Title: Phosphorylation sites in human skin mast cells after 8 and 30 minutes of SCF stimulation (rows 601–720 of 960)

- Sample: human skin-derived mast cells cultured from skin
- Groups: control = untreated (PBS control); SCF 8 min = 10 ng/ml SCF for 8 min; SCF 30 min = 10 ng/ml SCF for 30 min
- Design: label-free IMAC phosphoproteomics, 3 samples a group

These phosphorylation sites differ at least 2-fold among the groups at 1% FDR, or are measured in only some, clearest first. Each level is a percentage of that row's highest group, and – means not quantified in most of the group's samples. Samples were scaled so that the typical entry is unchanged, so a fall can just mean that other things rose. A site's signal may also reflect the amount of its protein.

gene	site	protein id	protein	control	SCF 8 min	SCF 30 min
NSUN5	S327	Q96P11	28S rRNA (cytosine-C(5))-methyltransferase	30	57	100
CIC	S2306	Q96RK0	Protein capicua homolog	26	80	100
PACS1	S495	Q6VY07	Phosphofurin acidic cluster sorting protein 1	100	31	–
RPS6KB1	S447	P23443	Ribosomal protein S6 kinase beta-1	33	100	97
NCOR2	T946	Q9Y618	Nuclear receptor corepressor 2	31	100	90
TCOF1	S967	Q13428	Treacle protein	35	100	51
WDR44	T219	Q5JSH3	WD repeat-containing protein 44	100	48	33
HCFC1	S1507	P51610	Host cell factor 1	29	58	100
SRGAP2	S427	O75044	SLIT-ROBO Rho GTPase-activating protein 2	100	39	32
OPTN	S206	Q96CV9	Optineurin	30	63	100
TNS1	S1281	Q9HBL0	Tensin-1	100	31	32
LIMD1	S316	Q9UGP4	LIM domain-containing protein 1	37	100	93
ARHGEF40	S986	Q8TER5	Rho guanine nucleotide exchange factor 40	100	36	35
PDCD4	S313	Q53EL6	Programmed cell death protein 4	30	100	57
REPS1	S272	Q96D71	RalBP1-associated Eps domain-containing protein 1	26	74	100
STAT3	S727	P40763	Signal transducer and activator of transcription 3	31	100	84
RPP30	S251	P78346	Ribonuclease P protein subunit p30	29	71	100
BIN2	S433	A0A0A0MT10	Bridging integrator 2	26	100	65
TNIK	S720	Q9UKE5	TRAF2 and NCK-interacting protein kinase	27	56	100
CD44	T720	P16070	CD44 antigen	100	55	27
ZNF609	S467	O15014	Zinc finger protein 609	34	100	91
PLEKHO2	S439	Q8TD55	Pleckstrin homology domain-containing family O member 2	100	49	32
UBA6	S36	A0AVT1	Ubiquitin-like modifier-activating enzyme 6	28	100	89
RBM33	S849	Q96EV2	RNA-binding protein 33	29	100	76
PRAG1	S712	Q86YV5	Inactive tyrosine-protein kinase PRAG1	32	49	100
RPRD2	S485	Q5VT52	Regulation of nuclear pre-mRNA domain-containing protein 2	31	63	100
HOMER3	S159	Q9NSC5	Homer protein homolog 3	38	98	100
C16orf54	T71	Q6UWD8	Transmembrane protein C16orf54	38	100	72
KIF13B	S1410	Q9NQT8	Kinesin-like protein KIF13B	100	36	45
KIF18B	S662	Q86Y91	Kinesin-like protein KIF18B	33	100	81
KANK2	S19	Q63ZY3	KN motif and ankyrin repeat domain-containing protein 2	35	77	100
ARHGEF2	T679	Q92974	Rho guanine nucleotide exchange factor 2	–	35	100
ANKS1A	S647	Q92625	Ankyrin repeat and SAM domain-containing protein 1A	100	31	35
RIPK1	S320	Q13546	Receptor-interacting serine/threonine-protein kinase 1	36	100	88
EXOC4	S32	Q96A65	Exocyst complex component 4	30	100	96
ACD	S349	Q96AP0	Adrenocortical dysplasia protein homolog	32	60	100
SLC2A6	S23	Q9UGQ3	Solute carrier family 2, facilitated glucose transporter member 6	30	100	60
NFATC2	S737	Q13469	Nuclear factor of activated T-cells, cytoplasmic 2	31	100	–
SCRIB	S772	A0A0G2JMS7	Protein scribble homolog	36	88	100
PPP1R18	S224	Q6NYC8	Phostensin	33	49	100
TNKS1BP1	S836	Q9C0C2	182 kDa tankyrase-1-binding protein	30	99	100
CCDC6	S367	Q16204	Coiled-coil domain-containing protein 6	33	72	100
DSTN	S3	P60981	Destrin	100	40	43
SH2B3	S245	Q9UQQ2	SH2B adapter protein 3	100	32	35
PDS5B	S1383	Q9NTI5	Sister chromatid cohesion protein PDS5 homolog B	100	49	40
PLEC	S4396	Q15149	Plectin	100	31	60
ARID1A	S382	O14497	AT-rich interactive domain-containing protein 1A	41	100	99
RFC1	S156	P35251	Replication factor C subunit 1	39	85	100
GTF3C1	S1068	Q12789	General transcription factor 3C polypeptide 1	100	48	31
LRRFIP2	S320	Q9Y608	Leucine-rich repeat flightless-interacting protein 2	100	–	28
SRSF6	S316	Q13247	Serine/arginine-rich splicing factor 6	100	50	35
AHCTF1	S528	Q8WYP5	Protein ELYS	33	60	100
TBC1D9B	T1239	Q66K14	TBC1 domain family member 9B	34	88	100
SHARPIN	S165	Q9H0F6	Sharpin	36	77	100
MPRIP	S292	Q6WCQ1	Myosin phosphatase Rho-interacting protein	100	48	30
GMIP	S19	Q9P107	GEM-interacting protein	35	100	87
TBC1D10B	S661	Q4KMP7	TBC1 domain family member 10B	34	34	100
MAP1A	S2022	P78559	Microtubule-associated protein 1A	36	90	100
KIF1B	S1057	O60333	Kinesin-like protein	100	48	39
GIGYF2	S23	Q6Y7W6	PERQ amino acid-rich with GYF domain-containing protein 2	100	33	38
RTN4	S107	Q9NQC3	Reticulon-4	33	79	100
ZNF687	S374	Q8N1G0	Zinc finger protein 687	100	29	44
RIF1	S1616	Q5UIP0	Telomere-associated protein RIF1	30	63	100
APOBR	S413	A0A4V7I447	Apolipoprotein B receptor	–	45	100
TMEM131	S1863	Q92545	Transmembrane protein 131	30	87	100
SIPA1L3	S1364	O60292	Signal-induced proliferation-associated 1-like protein 3	100	40	48
ADAM17	S791	P78536	Disintegrin and metalloproteinase domain-containing protein 17	100	37	35
CARMIL1	S968	Q5VZK9	F-actin-uncapping protein LRRC16A	37	74	100
MCRS1	S108	Q96EZ8	Microspherule protein 1	37	100	65
SIGLEC9	Y456	Q9Y336	Sialic acid-binding Ig-like lectin 9	34	100	61
PRP4K	S437	Q13523	Serine/threonine-protein kinase PRP4 homolog	100	39	41
VIM	S55	P08670	Vimentin	100	36	41
IRF2BP2	S240	Q7Z5L9	Interferon regulatory factor 2-binding protein 2	28	100	73
CASP3	S7	P42574	Caspase-3	100	48	37
HECTD4	S1075	Q9Y4D8	Probable E3 ubiquitin-protein ligase HECTD4	34	100	90
VDAC1	S104	P21796	Non-selective voltage-gated ion channel VDAC1	50	100	36
INPP5F	S907	Q9Y2H2	Phosphatidylinositide phosphatase SAC2	–	100	35
TRAFD1	S470	O14545	TRAF-type zinc finger domain-containing protein 1	32	100	63
EI24	S326	O14681	Etoposide-induced protein 2.4 homolog	30	62	100
BET1	S50	O15155	BET1 homolog	36	100	81
F11R	S284	Q9Y624	Junctional adhesion molecule A	33	100	74
SRRM2	S1975	Q9UQ35	Serine/arginine repetitive matrix protein 2	100	36	66
TXLNA	S515	P40222	Alpha-taxilin	34	100	100
KHSRP	S144	Q92945	Far upstream element-binding protein 2	–	33	100
CCDC88A	S237	Q3V6T2	Girdin	100	47	37
SRCAP	S2757	A0A0A0MS59	Helicase SRCAP	100	35	45
FCER1G	S69	P30273	High affinity immunoglobulin epsilon receptor subunit gamma	40	89	100
ZFP36	S66	M0QY76	Tristetraprolin	–	29	100
PDLIM2	S137	Q96JY6	PDZ and LIM domain protein 2	–	32	100
SORBS1	T497	Q9BX66	Sorbin and SH3 domain-containing protein 1	100	46	40
ZNF521	S608	Q96K83	Zinc finger protein 521	30	71	100
SH3KBP1	S587	Q96B97	SH3 domain-containing kinase-binding protein 1	100	37	39
TRPV2	S751	Q9Y5S1	Transient receptor potential cation channel subfamily V member 2	63	100	30
BAIAP2	S366	Q9UQB8	BAR/IMD domain-containing adapter protein 2	100	–	33
RPP38	S12	P78345	Ribonuclease P protein subunit p38	100	49	38
GPR65	S324	Q8IYL9	G-protein coupled receptor 65	39	91	100
BASP1	T31	P80723	Brain acid soluble protein 1	100	46	32
RANBP1	S188	P43487	Ran-specific GTPase-activating protein	100	35	51
XRCC1	S266	P18887	DNA repair protein XRCC1	38	67	100
HECTD1	S1571	Q9ULT8	E3 ubiquitin-protein ligase HECTD1	100	37	–
SGCB	S13	Q16585	Beta-sarcoglycan	34	88	100
FERMT3	S8	Q86UX7	Fermitin family homolog 3	100	58	35
STIM1	S618	Q13586	Stromal interaction molecule 1	100	48	39
CHAMP1	S319	Q96JM3	Chromosome alignment-maintaining phosphoprotein 1	33	100	89
ZNF316	S112	A6NFI3	Zinc finger protein 316	100	37	35
HTATSF1	S714	O43719	17S U2 SnRNP complex component HTATSF1	100	52	41
CAMK1	S363	Q14012	Calcium/calmodulin-dependent protein kinase type 1	–	32	100
NEK9	S869	Q8TD19	Serine/threonine-protein kinase Nek9	38	51	100
MARCKS	S147	P29966	Myristoylated alanine-rich C-kinase substrate	100	–	33
SCRIB	S1427	A0A0G2JMS7	Protein scribble homolog	100	–	31
DOCK11	S31	Q5JSL3	Dedicator of cytokinesis protein 11	31	88	100
AHNAK	S5830	Q09666	Neuroblast differentiation-associated protein AHNAK	38	98	100
TMCC2	S224	G5E963	Transmembrane and coiled-coil domains protein 2	100	46	39
THOC2	S1393	Q8NI27	THO complex subunit 2	31	48	100
SLC9A1	S785	P19634	Sodium/hydrogen exchanger 1	100	48	37
ARHGAP30	S384	Q7Z6I6	Rho GTPase-activating protein 30	100	42	31
WIPF1	S214	O43516	WAS/WASL-interacting protein family member 1	100	–	37
NUMA1	S1757	Q14980	Nuclear mitotic apparatus protein 1	44	100	100
SIGLEC7	S406	Q9Y286	Sialic acid-binding Ig-like lectin 7	100	46	40
ANAPC1	T530	Q9H1A4	Anaphase-promoting complex subunit 1	36	91	100